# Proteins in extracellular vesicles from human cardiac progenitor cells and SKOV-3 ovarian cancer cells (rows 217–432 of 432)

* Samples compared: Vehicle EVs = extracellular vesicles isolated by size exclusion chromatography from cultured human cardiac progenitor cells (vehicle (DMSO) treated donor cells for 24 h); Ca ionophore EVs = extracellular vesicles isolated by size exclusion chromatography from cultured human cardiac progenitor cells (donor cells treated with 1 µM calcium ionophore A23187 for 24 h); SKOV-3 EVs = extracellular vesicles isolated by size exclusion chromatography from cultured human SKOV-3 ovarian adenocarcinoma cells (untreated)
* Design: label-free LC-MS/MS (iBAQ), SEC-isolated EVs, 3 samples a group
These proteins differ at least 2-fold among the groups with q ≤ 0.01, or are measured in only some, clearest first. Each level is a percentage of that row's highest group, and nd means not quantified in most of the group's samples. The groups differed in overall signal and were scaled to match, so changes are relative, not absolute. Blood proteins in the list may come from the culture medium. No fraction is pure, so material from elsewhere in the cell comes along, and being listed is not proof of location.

| gene name | Vehicle EVs | Ca ionophore EVs | SKOV-3 EVs |
| --- | --- | --- | --- |
| RUVBL2 | 10 | 40 | 100 |
| BAIAP2 | 7 | nd | 100 |
| RPL6 | 9 | 100 | 7 |
| IGF2BP2 | nd | 100 | 12 |
| SNRNP70 | 6 | 29 | 100 |
| CD63 | 100 | 18 | 5 |
| F3 | 21 | 7 | 100 |
| CTTN | 5 | 9 | 100 |
| SLC6A15 | 100 | 6 | nd |
| GSK3B | nd | 6 | 100 |
| COPB2 | 10 | 100 | 25 |
| HUWE1 | nd | 7 | 100 |
| SLC1A5 | 100 | 8 | 19 |
| ENO1 | 100 | 10 | 46 |
| RPL35 | 11 | 100 | 8 |
| SERPINB5 | nd | 7 | 100 |
| ZYX | 100 | 65 | 6 |
| OAT | 21 | 9 | 100 |
| RPS14 | 8 | 100 | 15 |
| STAT3 | nd | 9 | 100 |
| ITGA5 | 100 | 38 | 8 |
| YBX1 | 10 | 100 | 10 |
| ARHGDIA | 100 | 11 | 17 |
| SLC12A2 | 100 | nd | 6 |
| TMBIM1 | 100 | 9 | 16 |
| TAGLN2 | 11 | 100 | 23 |
| ATG3 | 6 | 100 | 55 |
| RPL13A/RPL13AP3 | 11 | 100 | 7 |
| NRAS | 100 | 11 | 49 |
| EHD1 | 100 | 13 | 77 |
| NAA15 | 8 | 100 | 11 |
| FERMT3 | 92 | 10 | 100 |
| DNAJB1 | nd | 8 | 100 |
| DNASE1L1 | 100 | nd | 9 |
| GCN1 | 7 | 62 | 100 |
| CBX5 | nd | 100 | 7 |
| CLIC4 | 100 | 9 | 27 |
| MATN2 | nd | 14 | 100 |
| NSUN2 | nd | 100 | 9 |
| PCK2 | nd | 8 | 100 |
| EIF2S2 | 11 | 100 | 23 |
| RPS10/RPS10P5 | 8 | 100 | 39 |
| RUVBL1 | 12 | 35 | 100 |
| RNF213 | nd | 9 | 100 |
| KPNA2 | 10 | 11 | 100 |
| UAP1 | nd | 100 | 9 |
| SNAP23 | 100 | 6 | 8 |
| SNRNP200 | 8 | 49 | 100 |
| SDC4 | 85 | 9 | 100 |
| RAB13 | 100 | 10 | 15 |
| ACSL4 | 100 | 9 | 48 |
| CLDND1 | 100 | 10 | 41 |
| SRP68 | nd | 100 | 11 |
| ZFHX3/ZFHX4 | nd | 100 | 8 |
| SDCBP | 100 | 11 | 30 |
| IGF2BP3 | nd | 100 | 7 |
| GNA11 | 100 | 9 | 16 |
| FASN | 11 | 40 | 100 |
| FST | 100 | nd | 12 |
| RPL4 | 17 | 100 | 15 |
| PCBP2 | 13 | 100 | 18 |
| DYNC1I2 | 11 | 100 | 27 |
| PRMT1 | 14 | 100 | 42 |
| RPL18 | 8 | 100 | 10 |
| HNRNPU | 38 | 100 | 12 |
| CD82 | 100 | nd | 23 |
| EIF2S1 | 11 | 100 | 19 |
| GARS1 | 34 | 100 | 11 |
| PGAM1 | 96 | 11 | 100 |
| GNAQ | 100 | nd | 15 |
| SLC1A4 | 100 | nd | 24 |
| RPS7 | 8 | 100 | 24 |
| ADAM10 | 100 | 11 | 10 |
| YWHAZ | 100 | 10 | 52 |
| PLXNA1 | 64 | 100 | 13 |
| PACSIN2 | 100 | 14 | 100 |
| MVP | 14 | 72 | 100 |
| PRDX5 | 40 | 11 | 100 |
| STAM2 | 100 | 20 | 13 |
| ANPEP | 100 | 24 | nd |
| NEDD4 | 100 | 14 | nd |
| ZC3HAV1 | 81 | 11 | 100 |
| RPL22 | 10 | 100 | 36 |
| EIF3E | 14 | 100 | 49 |
| ITGB5 | 100 | nd | 12 |
| S100A13 | 100 | nd | 13 |
| HNRNPL | nd | 100 | 8 |
| S100A16 | nd | 100 | 13 |
| BZW1 | 24 | 100 | 11 |
| ALDH16A1 | nd | 100 | 10 |
| RTCB | 14 | 100 | 30 |
| ILK | 100 | 14 | 99 |
| HSP90B1 | 20 | 100 | 15 |
| EML2 | 12 | nd | 100 |
| ABI1 | 76 | 12 | 100 |
| DDX1 | nd | 100 | 14 |
| GNAI3 | 100 | 13 | 53 |
| AFDN | 14 | nd | 100 |
| QSOX1 | 100 | nd | 24 |
| ITGA3 | 100 | 11 | 40 |
| ALDH9A1 | 16 | 100 | nd |
| RAB34 | 100 | nd | 23 |
| HSPA5 | 24 | 100 | 14 |
| PGK1 | 100 | 12 | 51 |
| BROX | 100 | nd | 14 |
| RAC1 | 100 | 12 | 31 |
| PFN1 | 100 | 14 | 41 |
| FKBP1A | 100 | 12 | 15 |
| ARL8A | 22 | 100 | 13 |
| RPL7A | 19 | 100 | 17 |
| GANAB | 35 | 100 | 13 |
| PLAU | 40 | 14 | 100 |
| NCBP1 | 14 | 100 | 69 |
| RACK1 | 18 | 100 | 22 |
| RHOG | 100 | 16 | 30 |
| RPL24 | 21 | 100 | 14 |
| HNRNPDL | 18 | 100 | 15 |
| RAB6A/RAB6B | 100 | 15 | 44 |
| ATP6V1A | 15 | nd | 100 |
| ARF1/ARF3 | 100 | 17 | 49 |
| RPL12 | 15 | 100 | 14 |
| MYL12A/MYL12B | 54 | 100 | 15 |
| ALDOA | 31 | 100 | 15 |
| RHOC/RHOA | 100 | 14 | 23 |
| RPL27A | 14 | 100 | 14 |
| PABPC1 | 57 | 100 | 16 |
| SMC2 | nd | 100 | 15 |
| DHX15 | nd | 100 | 27 |
| RPS9 | 16 | 100 | 14 |
| NLRP2 | nd | 25 | 100 |
| ARF4 | 100 | 49 | 16 |
| EIF2S3/EIF2S3B | 18 | 100 | 30 |
| HSPA4 | 36 | 17 | 100 |
| HNRNPC/HNRNPCL4/HNRNPCL1/… | 27 | 100 | 19 |
| VCL | 100 | 14 | 31 |
| EEF1D | 18 | 93 | 100 |
| SMC4 | nd | 100 | 16 |
| RPL35A | 16 | 100 | 19 |
| UBA2 | 15 | 61 | 100 |
| EIF4A1 | 32 | 100 | 20 |
| DDX39B/DDX39A | 16 | 100 | 60 |
| TOP1 | 16 | 100 | 36 |
| AARS1 | 16 | 100 | 74 |
| AHCY | 89 | 20 | 100 |
| RPL36 | 17 | 100 | 25 |
| TNFRSF10B | 100 | nd | 17 |
| ALDH7A1 | nd | 20 | 100 |
| LARS1 | 20 | 100 | 46 |
| PDAP1 | 55 | 100 | 20 |
| TKT | 23 | nd | 100 |
| H4C1 | 100 | 19 | 56 |
| EEF2 | 19 | 100 | 31 |
| HNRNPD | 19 | 100 | 35 |
| RPL11 | 21 | 100 | 62 |
| CALD1 | 21 | 100 | nd |
| RPL10 | 22 | 100 | 19 |
| H1-5 | 100 | 79 | 22 |
| PTGES3 | 24 | 100 | 24 |
| TUBB4B | 23 | 100 | 72 |
| RPS27L | 26 | 100 | 26 |
| RAB11B/RAB11A | 100 | 23 | 45 |
| GOLGA7 | 100 | nd | 27 |
| CLTC | 27 | 29 | 100 |
| HSPA8 | 100 | 25 | 30 |
| GDI2 | 100 | nd | 44 |
| TEP1 | 27 | nd | 100 |
| HNRNPA3 | nd | 100 | 25 |
| LDHB | 100 | 26 | 78 |
| APLP2 | 100 | nd | 36 |
| SDF4 | 40 | nd | 100 |
| RPL23 | nd | 20 | 100 |
| GSPT1 | nd | 100 | 27 |
| CHMP4B | nd | 100 | 26 |
| LSR | 31 | nd | 100 |
| WARS1 | 37 | nd | 100 |
| ALCAM | 100 | nd | 27 |
| RRAS2 | 100 | nd | 29 |
| RPL38 | nd | 100 | 42 |
| PSEN1 | 100 | nd | 43 |
| TAGLN | 100 | 48 | nd |
| HAPLN3 | 100 | nd | 25 |
| CSTB | 32 | nd | 100 |
| EFR3A | 100 | nd | 45 |
| PVR | 46 | nd | 100 |
| LIN7C/LIN7A | 100 | nd | 68 |
| ARF6 | 100 | nd | 71 |
| VIM | 85 | 100 | nd |
| SRSF7 | 85 | nd | 100 |
| COPZ1 | nd | 100 | 95 |
| MAMDC2 | 100 | nd | nd |
| GPRC5A | nd | nd | 100 |
| SFN | nd | nd | 100 |
| DPP4 | 100 | nd | nd |
| PDGFRB | 100 | nd | nd |
| CDH1 | nd | nd | 100 |
| OCLN | nd | nd | 100 |
| ABI3BP | 100 | nd | nd |
| COL18A1 | 100 | nd | nd |
| NQO1 | nd | nd | 100 |
| IGF2BP1 | nd | 100 | nd |
| HNRNPF | nd | 100 | nd |
| STC1 | 100 | nd | nd |
| TACSTD2 | nd | nd | 100 |
| ATP2B4 | 100 | nd | nd |
| CHLSN | nd | 100 | nd |
| MME | 100 | nd | nd |
| HTRA1 | 100 | nd | nd |
| LYAR | nd | 100 | nd |
| EPB41L3 | 100 | nd | nd |
| VWA1 | nd | nd | 100 |
| SAA1 | nd | nd | 100 |
| SNRPD1 | nd | nd | 100 |
| GMPPA | nd | 100 | nd |
| YBX3 | nd | 100 | nd |
| CDH13 | 100 | nd | nd |
| BCAT1 | nd | 100 | nd |